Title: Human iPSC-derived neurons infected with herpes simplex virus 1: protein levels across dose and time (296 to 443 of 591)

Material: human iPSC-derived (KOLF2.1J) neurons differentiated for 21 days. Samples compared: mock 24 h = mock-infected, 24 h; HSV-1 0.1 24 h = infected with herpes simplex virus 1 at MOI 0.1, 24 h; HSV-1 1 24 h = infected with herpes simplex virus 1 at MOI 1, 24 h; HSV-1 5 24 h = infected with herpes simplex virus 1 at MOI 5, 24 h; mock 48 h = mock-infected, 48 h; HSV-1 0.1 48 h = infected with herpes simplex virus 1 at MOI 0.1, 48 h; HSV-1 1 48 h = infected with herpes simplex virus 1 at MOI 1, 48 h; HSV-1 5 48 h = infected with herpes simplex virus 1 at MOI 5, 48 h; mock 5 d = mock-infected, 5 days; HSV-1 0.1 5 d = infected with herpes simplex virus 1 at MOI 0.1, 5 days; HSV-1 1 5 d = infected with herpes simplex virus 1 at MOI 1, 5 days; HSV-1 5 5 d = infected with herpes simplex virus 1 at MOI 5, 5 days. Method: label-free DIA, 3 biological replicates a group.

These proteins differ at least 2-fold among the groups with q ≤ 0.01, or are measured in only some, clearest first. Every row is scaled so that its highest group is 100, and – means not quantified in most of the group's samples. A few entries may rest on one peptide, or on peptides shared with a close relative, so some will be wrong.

Gene name	Protein id	Protein	mock 24 h	HSV-1 0.1 24 h	HSV-1 1 24 h	HSV-1 5 24 h	mock 48 h	HSV-1 0.1 48 h	HSV-1 1 48 h	HSV-1 5 48 h	mock 5 d	HSV-1 0.1 5 d	HSV-1 1 5 d	HSV-1 5 5 d
RPL24	P83731	Large ribosomal subunit protein eL24	73	100	79	63	68	64	64	61	53	51	48	32
UNC5B	Q8IZJ1	Netrin receptor UNC5B	58	57	65	67	61	63	59	56	100	48	39	58
DBI	P07108	Acyl-CoA-binding protein	43	42	62	64	68	100	92	69	99	50	32	56
SEMA6B	Q9H3T3	Semaphorin-6B	89	100	72	29	62	69	35	58	44	–	–	–
SDC1	P18827	Syndecan-1	29	26	30	43	50	100	93	57	52	25	–	–
KHDRBS2	Q5VWX1	KH domain-containing, RNA-binding, signal transduction-associated protein 2	74	59	65	85	76	100	84	86	56	49	37	69
NEB/NEBL	P20929	Nebulin	94	71	66	65	64	100	51	52	73	32	36	41
XIAP	P98170	E3 ubiquitin-protein ligase XIAP	86	93	100	77	77	84	69	69	78	46	43	43
RTF2	Q9BY42	Replication termination factor 2	41	100	73	37	57	44	31	34	51	28	31	36
WDR18	Q9BV38	WD repeat-containing protein 18	71	38	73	82	81	82	88	76	79	90	99	100
KIF1B	O60333	Kinesin-like protein KIF1B	46	86	100	39	86	46	39	40	77	34	29	43
GTF2F2	P13984	General transcription factor IIF subunit 2	90	79	97	94	90	88	100	87	80	57	57	45
SPTBN4	Q9H254	Spectrin beta chain, non-erythrocytic 4	70	70	78	63	78	70	61	51	100	54	57	44
UBQLN4	Q9NRR5	Ubiquilin-4	47	64	50	67	62	61	79	70	76	85	100	97
SFMBT2	Q5VUG0	Scm-like with four MBT domains protein 2	–	100	80	52	62	52	44	46	44	33	37	–
CAMK2A	Q9UQM7	Calcium/calmodulin-dependent protein kinase type II subunit alpha	72	40	55	71	67	69	74	69	66	75	100	76
UIMC1	Q96RL1	BRCA1-A complex subunit RAP80	49	100	69	43	53	55	36	45	60	34	25	33
CELF4	Q9BZC1	CUGBP Elav-like family member 4	58	96	100	55	76	58	57	55	67	40	47	27
HKDC1	Q2TB90	Hexokinase HKDC1	46	57	46	44	73	57	63	47	85	100	87	51
JADE3	Q92613	Protein Jade-3	–	25	41	44	67	62	97	72	58	–	100	–
CTSZ	Q9UBR2	Cathepsin Z	100	45	66	75	89	77	79	63	66	38	37	44
KRI1	Q8N9T8	Protein KRI1 homolog	53	100	78	53	63	69	39	40	56	27	54	30
DDTL/DDT	A6NHG4	D-dopachrome decarboxylase-like protein	84	91	89	82	76	81	80	100	80	78	42	52
TRIM27	P14373	Zinc finger protein RFP	45	100	71	25	71	71	51	48	79	29	47	69
PREPL	Q4J6C6	Prolyl endopeptidase-like	72	70	100	58	85	66	53	46	85	42	43	45
KDM5C	P41229	Lysine-specific demethylase 5C	50	100	85	44	87	48	42	38	54	30	38	56
SCPEP1	Q9HB40	Retinoid-inducible serine carboxypeptidase	85	100	87	92	85	89	85	93	74	48	49	73
MRPL14	Q6P1L8	Large ribosomal subunit protein uL14m	100	98	99	70	77	72	54	63	78	44	44	30
DDRGK1	Q96HY6	DDRGK domain-containing protein 1	87	96	97	97	90	92	78	92	100	62	49	60
TCOF1	Q13428	Treacle protein	91	88	85	100	85	88	88	93	84	65	46	56
NFASC	O94856	Neurofascin	87	80	93	92	96	100	98	81	93	52	45	57
PLD3	Q8IV08	5'-3' exonuclease PLD3	87	86	100	70	90	70	63	56	89	51	52	47
PNMA8B	Q9ULN7	Paraneoplastic antigen-like protein 8B	87	83	84	77	82	100	59	39	90	41	60	44
ALDH5A1	P51649	Succinate-semialdehyde dehydrogenase, mitochondrial	71	46	68	68	72	74	76	65	83	100	100	77
CCDC86	Q9H6F5	Coiled-coil domain-containing protein 86	76	100	65	67	54	57	48	54	46	46	33	37
SEMA4C	Q9C0C4	Semaphorin-4C	89	76	100	85	97	83	74	73	91	61	45	48
SF3A1	Q15459	Splicing factor 3A subunit 1	80	57	90	98	96	100	92	97	85	59	48	57
RPL13	P26373	Large ribosomal subunit protein eL13	75	100	74	73	75	69	60	62	66	48	46	30
CZIB	Q9NWV4	CXXC motif containing zinc binding protein	75	74	76	84	76	92	80	100	57	53	40	41
SEMA4D	Q92854	Semaphorin-4D	76	69	65	95	74	94	92	40	100	34	37	42
FNBP4	Q8N3X1	Formin-binding protein 4	71	100	81	81	84	60	84	71	53	42	35	42
EIF4ENIF1	Q9NRA8	Eukaryotic translation initiation factor 4E transporter	89	100	96	79	71	80	64	80	73	50	54	45
MAPRE2	Q15555	Microtubule-associated protein RP/EB family member 2	70	41	61	73	69	69	78	67	80	85	100	87
MRPL33	O75394	Large ribosomal subunit protein bL33m	94	100	55	36	81	38	53	46	84	–	–	38
HPCAL4	Q9UM19	Hippocalcin-like protein 4	48	40	60	55	51	58	79	67	62	100	75	62
CELF3/CELF4	Q5SZQ8	CUGBP Elav-like family member 3	69	100	77	72	81	62	56	61	71	43	46	36
MAGED4	Q96JG8	Melanoma-associated antigen D4	45	100	97	42	79	36	36	48	70	31	32	27
URI1	O94763	Unconventional prefoldin RPB5 interactor 1	89	83	100	81	83	98	76	84	80	39	58	98
DCC	P43146	Netrin receptor DCC	80	71	100	94	94	86	71	76	86	46	42	63
POLR2C	P19387	DNA-directed RNA polymerase II subunit RPB3	42	100	52	48	56	50	47	48	47	43	37	27
UBAP2L	Q14157	Ubiquitin-associated protein 2-like	63	51	74	80	75	100	87	64	64	36	43	40
ZNF689	Q96CS4	Zinc finger protein 689	57	100	65	38	54	37	40	49	51	31	32	–
UBE2V2	Q15819	Ubiquitin-conjugating enzyme E2 variant 2	95	72	93	87	81	100	92	93	93	86	43	49
SNAP25	P60880	Synaptosomal-associated protein 25	33	37	54	53	59	70	100	71	67	57	60	69
MLEC	Q14165	Malectin	56	30	65	76	78	76	78	60	80	88	86	100
PGM2L1	Q6PCE3	Glucose 1,6-bisphosphate synthase	84	88	100	72	96	71	66	67	88	49	58	49
UBE2H	P62256	Ubiquitin-conjugating enzyme E2 H	75	82	83	73	82	100	88	94	76	47	49	46
SNCB	Q16143	Beta-synuclein	55	66	75	49	83	91	100	79	75	40	36	38
NOSIP	Q9Y314	Nitric oxide synthase-interacting protein	69	100	77	59	73	49	50	50	61	36	38	32
FAM107B	Q9H098	Protein FAM107B	47	55	59	55	69	93	70	100	69	35	30	53
CSTB	P04080	Cystatin-B	83	53	89	95	100	93	99	89	87	69	44	72
NSFL1C	Q9UNZ2	NSFL1 cofactor p47	89	39	84	99	90	94	100	76	87	74	46	59
STX1A	Q16623	Syntaxin-1A	49	33	44	62	59	71	73	60	65	80	76	100
SYNRG	Q9UMZ2	Synergin gamma	65	71	94	71	100	94	96	83	75	54	46	57
TMSB4X	P62328	Thymosin beta-4	80	74	75	74	69	78	80	100	76	55	33	53
PHF3	Q92576	PHD finger protein 3	67	100	49	49	47	55	44	43	61	33	33	36
GRB2	P62993	Growth factor receptor-bound protein 2	75	52	100	87	83	85	83	75	87	64	41	49
RAB24	Q969Q5	Ras-related protein Rab-24	59	42	63	68	69	84	86	72	99	93	100	83
SLC1A5	Q15758	Neutral amino acid transporter B(0)	60	61	64	71	64	56	45	70	100	61	31	56
DNAJC8	O75937	DnaJ homolog subfamily C member 8	86	46	96	100	97	95	90	85	92	62	41	47
FGFBP3	Q8TAT2	Fibroblast growth factor-binding protein 3	40	39	36	39	46	45	29	36	85	98	32	100
ROBO1	Q9Y6N7	Roundabout homolog 1	83	81	100	93	87	100	83	75	90	50	46	56
TPM4	P67936	Tropomyosin alpha-4 chain	35	49	32	39	39	71	100	88	33	46	32	36
CPLX2	Q6PUV4	Complexin-2	52	100	77	56	70	84	82	85	76	44	39	40
SLC1A4	P43007	Neutral amino acid transporter A	51	61	79	60	66	51	45	59	100	51	37	42
RBFA	Q8N0V3	Putative ribosome-binding factor A, mitochondrial	72	100	86	92	78	69	77	83	69	62	49	39
AURKC/AURKB	Q9UQB9	Aurora kinase C	75	100	71	71	51	41	76	84	40	50	–	–
BCHE	P06276	Cholinesterase	70	87	100	46	73	49	53	40	64	46	44	41
MYLK	Q15746	Myosin light chain kinase, smooth muscle	42	70	54	29	64	–	97	65	–	–	80	100
PHACTR1	Q9C0D0	Phosphatase and actin regulator 1	89	94	91	81	85	87	76	100	89	56	49	60
MRPS23	Q9Y3D9	Small ribosomal subunit protein mS23	76	100	79	65	65	70	54	58	67	53	57	41
CALM3/CALM1/CALM2	P0DP25	Calmodulin-3	34	40	37	50	62	86	100	73	57	66	36	57
MYCBP2	O75592	E3 ubiquitin-protein ligase MYCBP2	74	85	90	65	88	68	58	60	100	54	45	56
PIP4P1	Q86T03	Type 1 phosphatidylinositol 4,5-bisphosphate 4-phosphatase	54	42	82	94	79	100	81	88	95	91	91	99
ATL2	Q8NHH9	Atlastin-2	74	43	68	79	79	74	78	82	81	93	95	100
MRPS24	Q96EL2	Small ribosomal subunit protein uS3m	71	100	75	55	72	59	53	51	67	49	50	33
LRRFIP2	Q9Y608	Leucine-rich repeat flightless-interacting protein 2	92	81	100	96	95	96	90	88	81	57	49	59
PHOSPHO2	Q8TCD6	Pyridoxal phosphate phosphatase PHOSPHO2	81	97	100	80	77	69	51	58	60	61	47	49
FDFT1	P37268	Squalene synthase	84	81	100	74	82	83	71	69	60	55	60	47
UTP25	Q68CQ4	U3 small nucleolar RNA-associated protein 25 homolog	82	100	61	48	61	36	42	41	53	34	32	–
CDH6	P55285	Cadherin-6	100	76	96	49	69	77	68	55	60	41	–	29
SPECC1	Q5M775	Cytospin-B	83	90	93	93	91	100	83	78	88	51	44	40
RBM22	Q9NW64	Pre-mRNA-splicing factor RBM22	76	100	82	78	80	76	70	82	78	45	53	46
UTP14A	Q9BVJ6	U3 small nucleolar RNA-associated protein 14 homolog A	97	100	83	61	86	50	53	48	83	35	39	33
TXN	P10599	Thioredoxin	40	57	52	58	48	72	100	60	51	53	32	47
SLIRP	Q9GZT3	SRA stem-loop-interacting RNA-binding protein, mitochondrial	72	100	83	57	87	68	47	55	77	44	41	41
DAPK1	P53355	Death-associated protein kinase 1	68	96	100	60	100	55	46	50	97	42	41	42
SDK1	Q7Z5N4	Protein sidekick-1	89	100	89	85	87	78	74	81	79	64	50	71
AK5	Q9Y6K8	Adenylate kinase isoenzyme 5	79	72	87	60	64	72	65	56	100	54	47	40
CFAP36	Q96G28	Cilia- and flagella-associated protein 36	29	63	37	41	51	54	46	53	48	61	61	100
MRPS2	Q9Y399	Small ribosomal subunit protein uS2m	94	100	80	71	71	71	58	60	70	53	53	36
MRPS9	P82933	Small ribosomal subunit protein uS9m	93	93	99	76	100	90	75	72	95	62	63	44
MAP1A	P78559	Microtubule-associated protein 1A	66	58	77	75	79	82	74	69	100	39	63	58
UFM1	P61960	Ubiquitin-fold modifier 1	68	91	90	91	84	80	87	100	92	56	43	58
LRRC20	Q8TCA0	Leucine-rich repeat-containing protein 20	100	89	85	86	80	73	74	82	78	65	42	52
BID	P55957	BH3-interacting domain death agonist	80	85	78	81	84	100	97	73	72	68	34	53
SESN2/SESN3	P58004	Sestrin-2	45	52	44	52	55	56	41	43	100	36	42	57
SSBP3/SSBP2/SSBP4	Q9BWW4	Single-stranded DNA-binding protein 3	50	48	34	47	48	49	56	60	43	60	99	100
BUD31	P41223	Protein BUD31 homolog	67	100	71	67	67	59	56	58	85	43	48	51
VIM	P08670	Vimentin	96	53	85	97	91	93	100	93	90	55	48	66
FTH1	P02794	Ferritin heavy chain	95	97	92	83	97	83	65	52	100	75	46	42
RPL10A	P62906	Large ribosomal subunit protein uL1	92	94	100	85	98	88	78	72	75	72	63	47
FAM177A1	Q8N128	Protein FAM177A1	44	45	60	66	71	72	85	71	70	82	100	89
RCN2	Q14257	Reticulocalbin-2	49	68	59	71	64	79	100	79	62	85	94	95
CDK5RAP2	Q96SN8	CDK5 regulatory subunit-associated protein 2	81	100	71	64	60	46	58	61	59	34	50	–
CLSTN1	O94985	Calsyntenin-1	–	73	100	–	95	73	–	80	78	38	–	31
TACC1	O75410	Transforming acidic coiled-coil-containing protein 1	86	96	87	89	82	100	72	79	96	39	–	–
NUDCD3	Q8IVD9	NudC domain-containing protein 3	89	78	98	77	100	90	82	73	89	57	59	47
RALYL	Q86SE5	RNA-binding Raly-like protein	97	99	74	69	88	77	80	37	90	91	100	82
GSTM3	P21266	Glutathione S-transferase Mu 3	80	44	67	81	79	74	83	70	87	100	100	78
MDP1	Q86V88	Magnesium-dependent phosphatase 1	87	93	87	92	81	100	84	86	93	73	45	53
POLR2I	P36954	DNA-directed RNA polymerase II subunit RPB9	71	100	87	69	76	85	66	70	91	45	34	71
MIA3	Q5JRA6	Transport and Golgi organization protein 1 homolog	56	66	50	59	56	62	76	63	52	78	100	74
NOL4L	Q96MY1	Nucleolar protein 4-like	53	40	54	43	53	56	60	49	45	74	100	78
FKBP3	Q00688	Peptidyl-prolyl cis-trans isomerase FKBP3	88	80	98	100	90	90	78	86	85	65	46	56
SCG3	Q8WXD2	Secretogranin-3	81	100	84	65	75	91	99	80	64	66	41	47
STAU2	Q9NUL3	Double-stranded RNA-binding protein Staufen homolog 2	74	91	100	58	100	66	58	52	66	42	56	44
HECTD1	Q9ULT8	E3 ubiquitin-protein ligase HECTD1	68	100	100	64	76	64	56	62	77	51	49	43
PRORP	O15091	Mitochondrial ribonuclease P catalytic subunit	73	100	70	52	87	51	46	45	65	32	47	40
CGGBP1	Q9UFW8	CGG triplet repeat-binding protein 1	79	100	93	75	91	75	70	63	96	34	39	51
POLR2A	P24928	DNA-directed RNA polymerase II subunit RPB1	58	100	60	57	73	55	50	55	68	46	39	33
TOMM34	Q15785	Mitochondrial import receptor subunit TOM34	75	100	71	61	68	60	61	64	49	41	54	43
WWP1/WWP2	Q9H0M0	NEDD4-like E3 ubiquitin-protein ligase WWP1	59	85	81	52	100	67	44	42	92	58	46	51
PPP4R3B	Q5MIZ7	Serine/threonine-protein phosphatase 4 regulatory subunit 3B	78	100	65	56	63	48	53	60	36	46	64	78
RBPMS	Q93062	RNA-binding protein with multiple splicing	–	100	50	57	45	44	35	–	–	–	–	–
AK3	Q9UIJ7	GTP:AMP phosphotransferase AK3, mitochondrial	68	46	68	73	69	74	78	79	78	87	100	87
PRR12	Q9ULL5	Proline-rich protein 12	100	79	99	89	80	83	83	61	81	57	57	39
RTN1	Q16799	Reticulon-1	89	61	87	84	92	95	89	72	100	53	45	47
PTCD3	Q96EY7	Small ribosomal subunit protein mS39	89	100	90	78	81	75	63	63	78	58	57	40
WDR89	Q96FK6	WD repeat-containing protein 89	95	100	83	79	91	79	71	79	86	37	57	56
COL6A1	P12109	Collagen alpha-1(VI) chain	51	89	100	43	77	42	40	38	66	38	39	37
CPE	P16870	Carboxypeptidase E	77	70	95	83	100	91	71	71	70	61	44	50
ARSK	Q6UWY0	Arylsulfatase K	92	100	65	76	69	89	84	67	69	47	39	59
AGFG1	P52594	Arf-GAP domain and FG repeat-containing protein 1	85	81	90	93	87	90	100	90	76	54	56	48
PRKCB	P05771	Protein kinase C beta type	60	43	62	69	67	82	71	62	92	100	86	98
WARS1	P23381	Tryptophan--tRNA ligase, cytoplasmic	60	56	61	82	66	77	64	70	100	71	43	68
ANP32B	Q92688	Acidic leucine-rich nuclear phosphoprotein 32 family member B	81	83	62	64	54	63	69	100	56	62	41	49
ACTBL2/ACTC1/ACTB/…	Q562R1	Beta-actin-like protein 2	72	44	55	76	73	74	77	72	73	89	89	100